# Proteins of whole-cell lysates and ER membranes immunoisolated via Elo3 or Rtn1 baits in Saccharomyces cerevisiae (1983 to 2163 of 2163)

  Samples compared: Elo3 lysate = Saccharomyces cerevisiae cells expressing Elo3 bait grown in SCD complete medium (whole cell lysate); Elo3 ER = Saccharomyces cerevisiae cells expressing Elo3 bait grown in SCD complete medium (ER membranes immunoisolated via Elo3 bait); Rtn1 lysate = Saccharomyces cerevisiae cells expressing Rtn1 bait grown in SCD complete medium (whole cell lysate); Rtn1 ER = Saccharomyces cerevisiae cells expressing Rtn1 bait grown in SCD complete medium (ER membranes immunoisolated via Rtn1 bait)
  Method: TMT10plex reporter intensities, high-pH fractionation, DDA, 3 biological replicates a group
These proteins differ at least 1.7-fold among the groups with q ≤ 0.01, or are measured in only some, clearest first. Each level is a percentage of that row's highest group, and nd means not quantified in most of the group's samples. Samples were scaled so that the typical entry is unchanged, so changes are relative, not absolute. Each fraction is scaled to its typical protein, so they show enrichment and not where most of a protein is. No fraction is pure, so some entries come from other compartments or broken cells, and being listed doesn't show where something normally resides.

| symbol | Elo3 lysate | Elo3 ER | Rtn1 lysate | Rtn1 ER |
| --- | --- | --- | --- | --- |
| SQS1 | 91 | 63 | 100 | 55 |
| COG8 | 54 | 94 | 55 | 100 |
| RIX1 | 99 | 53 | 100 | 55 |
| SEN1 | 54 | 100 | 58 | 95 |
| PRK1 | 55 | 86 | 57 | 100 |
| CDC28 | 56 | 87 | 56 | 100 |
| ATF1 | 98 | 66 | 100 | 53 |
| TCP1 | 48 | 96 | 46 | 100 |
| RAM1 | 100 | 55 | 98 | 49 |
| VPS16 | 50 | 100 | 52 | 91 |
| BPL1 | 94 | 50 | 100 | 53 |
| MRN1 | 100 | 54 | 98 | 55 |
| SLY1 | 53 | 100 | 50 | 89 |
| ASK10 | 54 | 84 | 61 | 100 |
| TOA2 | 100 | 56 | 95 | 51 |
| RIX7 | 49 | 83 | 51 | 100 |
| RAT1 | 97 | 58 | 100 | 53 |
| RPS2 | 57 | 84 | 45 | 100 |
| CDC11 | 100 | 55 | 95 | 52 |
| RPO31 | 99 | 63 | 100 | 57 |
| PUP1 | 100 | 56 | 99 | 59 |
| RSM10 | 100 | 54 | 93 | 49 |
| SCC2 | 61 | 100 | 57 | 91 |
| FAU1 | 55 | 90 | 58 | 100 |
| CAJ1 | 100 | 40 | 97 | 60 |
| ECM10 | 70 | 100 | 63 | 31 |
| CBK1 | 58 | 95 | 59 | 100 |
| HSM3 | 100 | 59 | 100 | 47 |
| CCZ1 | 51 | 100 | 53 | 89 |
| GPX2 | 100 | 43 | 98 | 64 |
| JSN1 | 56 | 93 | 57 | 100 |
| NAM2 | 96 | 56 | 100 | 62 |
| YMR099C | 100 | 57 | 91 | 55 |
| MRPL9 | 98 | 49 | 100 | 56 |
| APL2 | 56 | 75 | 55 | 100 |
| FAS2 | 99 | 56 | 100 | 58 |
| ZPR1 | 100 | 42 | 98 | 46 |
| PDA1 | 100 | 59 | 95 | 55 |
| PRE6 | 100 | 56 | 99 | 55 |
| RCN2 | 100 | 47 | 98 | 58 |
| YAR1 | 96 | 47 | 100 | 54 |
| RSM7 | 100 | 53 | 88 | 50 |
| SNF5 | 52 | 81 | 55 | 100 |
| PSP1 | 100 | 42 | 98 | 62 |
| DCS1 | 100 | 50 | 98 | 50 |
| EXO84 | 57 | 98 | 56 | 100 |
| TIM11 | 45 | 100 | 52 | 88 |
| TAH11 | 57 | 85 | 57 | 100 |
| SKI3 | 56 | 100 | 58 | 85 |
| DFR1 | 100 | 54 | 99 | 50 |
| PHO81 | 52 | 80 | 62 | 100 |
| MIL1 | 57 | 100 | 58 | 97 |
| RTS1 | 55 | 82 | 57 | 100 |
| GYP1 | 54 | 100 | 61 | 83 |
| CDC12 | 96 | 57 | 100 | 63 |
| DUO1 | 100 | 63 | 98 | 56 |
| GIR2 | 97 | 48 | 100 | 50 |
| RSC3 | 94 | 57 | 100 | 52 |
| TAF4 | 99 | 59 | 100 | 52 |
| GUT2 | 52 | 100 | 48 | 86 |
| EGH1 | 97 | 56 | 100 | 57 |
| UTP8 | 89 | 63 | 100 | 52 |
| SEC9 | 44 | 90 | 43 | 100 |
| RTG2 | 100 | 53 | 98 | 54 |
| ATG7 | 55 | 97 | 59 | 100 |
| NSA2 | 97 | 55 | 100 | 58 |
| HEM1 | 100 | 50 | 92 | 54 |
| RGA2 | 57 | 100 | 58 | 99 |
| NEW1 | 55 | 89 | 55 | 100 |
| RSE1 | 98 | 55 | 100 | 49 |
| COG4 | 59 | 95 | 57 | 100 |
| RRP7 | 96 | 53 | 100 | 61 |
| YPR089W | 56 | 99 | 59 | 100 |
| YKU70 | 100 | 64 | 100 | 52 |
| SPP41 | 54 | 100 | 52 | 82 |
| ABD1 | 97 | 53 | 100 | 56 |
| IMO32 | 100 | 60 | 94 | 55 |
| MRPL3 | 98 | 40 | 100 | 54 |
| KIN3 | 57 | 100 | 57 | 81 |
| YMR160W | 52 | 100 | 52 | 88 |
| ECM21 | 56 | 97 | 59 | 100 |
| DUN1 | 60 | 90 | 57 | 100 |
| SBE22 | 54 | 100 | 54 | 74 |
| QCR2 | 60 | 100 | 56 | 81 |
| MRPL8 | 100 | 58 | 99 | 51 |
| BUD22 | 52 | 81 | 60 | 100 |
| TPT1 | 99 | 58 | 100 | 63 |
| YKL069W | 100 | 46 | 97 | 65 |
| EDE1 | 100 | 68 | 98 | 57 |
| EFM4 | 98 | 54 | 100 | 48 |
| ARP8 | 100 | 62 | 100 | 54 |
| SIF2 | 100 | 60 | 100 | 47 |
| SGD1 | 56 | 100 | 60 | 97 |
| PNO1 | 100 | 55 | 97 | 70 |
| RIM15 | 56 | 97 | 59 | 100 |
| AIM46 | 52 | 100 | 52 | 75 |
| SWI1 | 58 | 96 | 58 | 100 |
| JNM1 | 100 | 58 | 99 | 54 |
| AIM17 | 100 | 55 | 97 | 62 |
| HSP82 | 100 | 50 | 92 | 53 |
| HOM3 | 100 | 52 | 98 | 59 |
| CNA1 | 93 | 56 | 100 | 67 |
| PGM1 | 100 | 58 | 98 | 57 |
| GDE1 | 54 | 100 | 55 | 79 |
| COG5 | 57 | 100 | 60 | 98 |
| MED4 | 98 | 60 | 100 | 51 |
| YBP1 | 56 | 100 | 60 | 97 |
| CMD1 | 100 | 58 | 66 | 42 |
| VAM7 | 53 | 100 | 55 | 93 |
| RRP3 | 57 | 90 | 60 | 100 |
| RPN3 | 100 | 65 | 99 | 56 |
| RPS4A | 50 | 85 | 50 | 100 |
| SDT1 | 47 | 100 | 49 | 57 |
| ASF2 | 54 | 100 | 59 | 85 |
| YCR087C-A | 92 | 54 | 100 | 56 |
| TRI1 | 93 | 57 | 100 | 53 |
| UBP12 | 97 | 58 | 100 | 58 |
| YSH1 | 99 | 57 | 100 | 70 |
| CCW14 | 98 | 55 | 100 | 55 |
| NBA1 | 47 | 94 | 45 | 100 |
| NMA111 | 96 | 51 | 100 | 73 |
| REF2 | 89 | 77 | 100 | 56 |
| LTE1 | 56 | 85 | 58 | 100 |
| SOL2 | 100 | 73 | 87 | 50 |
| SPO14 | 55 | 100 | 58 | 94 |
| BUD7 | 56 | 100 | 60 | 93 |
| FUB1 | 100 | 63 | 99 | 57 |
| MDJ1 | 57 | 94 | 60 | 100 |
| MKS1 | 90 | 57 | 100 | 52 |
| SDH8 | 100 | 56 | 96 | 47 |
| LHS1 | 100 | 71 | 99 | 50 |
| ARP9 | 100 | 51 | 95 | 62 |
| YPL225W | 100 | 52 | 92 | 55 |
| KRE5 | 53 | 100 | 52 | 80 |
| SVL3 | 99 | 56 | 100 | 78 |
| SAM4 | 100 | 53 | 93 | 56 |
| RPA135 | 96 | 57 | 100 | 63 |
| SRB4 | 99 | 69 | 100 | 55 |
| VMA22 | 100 | 72 | 85 | 57 |
| HEM15 | 100 | 72 | 94 | 56 |
| NAP1 | 100 | 58 | 99 | 58 |
| ABF1 | 100 | 55 | 100 | 53 |
| YMR090W | 91 | 100 | 77 | 52 |
| UTP15 | 96 | 79 | 100 | 57 |
| RAD52 | 100 | 57 | 95 | 55 |
| AIM9 | 57 | 88 | 59 | 100 |
| RNR2 | 100 | 54 | 83 | 57 |
| RPL10 | 59 | 85 | 58 | 100 |
| CPA1 | 100 | 51 | 92 | 62 |
| PPH3 | 100 | 55 | 97 | 54 |
| MAD1 | 100 | 54 | 99 | 58 |
| PRY2 | 53 | 80 | 57 | 100 |
| NNF1 | 100 | 62 | 75 | 53 |
| DMA2 | 57 | 81 | 59 | 100 |
| YRB2 | 96 | 57 | 100 | 67 |
| ARC35 | 100 | 58 | 93 | 62 |
| MIT1 | 100 | 52 | 99 | 56 |
| MHT1 | 100 | 56 | 97 | 66 |
| RPL27A | 100 | 59 | 85 | 48 |
| SRN2 | 100 | 57 | 62 | 51 |
| BCP1 | 100 | 58 | 100 | 54 |
| RIB1 | 100 | 57 | 86 | 62 |
| LAS21 | 100 | 63 | 79 | 56 |
| RPA49 | 89 | 55 | 100 | 63 |
| CCT4 | 52 | 100 | 51 | 100 |
| SPE2 | 100 | 61 | 93 | 56 |
| REI1 | 100 | 93 | 93 | 56 |
| GRX1 | 100 | 61 | 90 | 56 |
| CCT8 | 50 | 90 | 50 | 100 |
| FPR1 | 92 | 57 | 100 | 62 |
| PFY1 | 100 | 53 | 88 | 72 |
| GRX5 | 100 | 69 | 90 | 54 |
| SNU13 | 100 | 63 | 86 | 57 |
| UTP6 | 95 | 62 | 100 | 57 |
| LCL2 | 55 | 100 | 61 | 96 |
| DAP1 | 60 | 100 | 53 | 95 |
| RUB1 | 92 | 57 | 100 | 81 |
| NOP10 | 95 | 84 | 100 | 57 |
| YNL040W | 100 | 77 | 96 | 54 |
| LAT1 | 100 | 57 | 96 | 68 |
| RMT2 | 94 | 57 | 100 | 60 |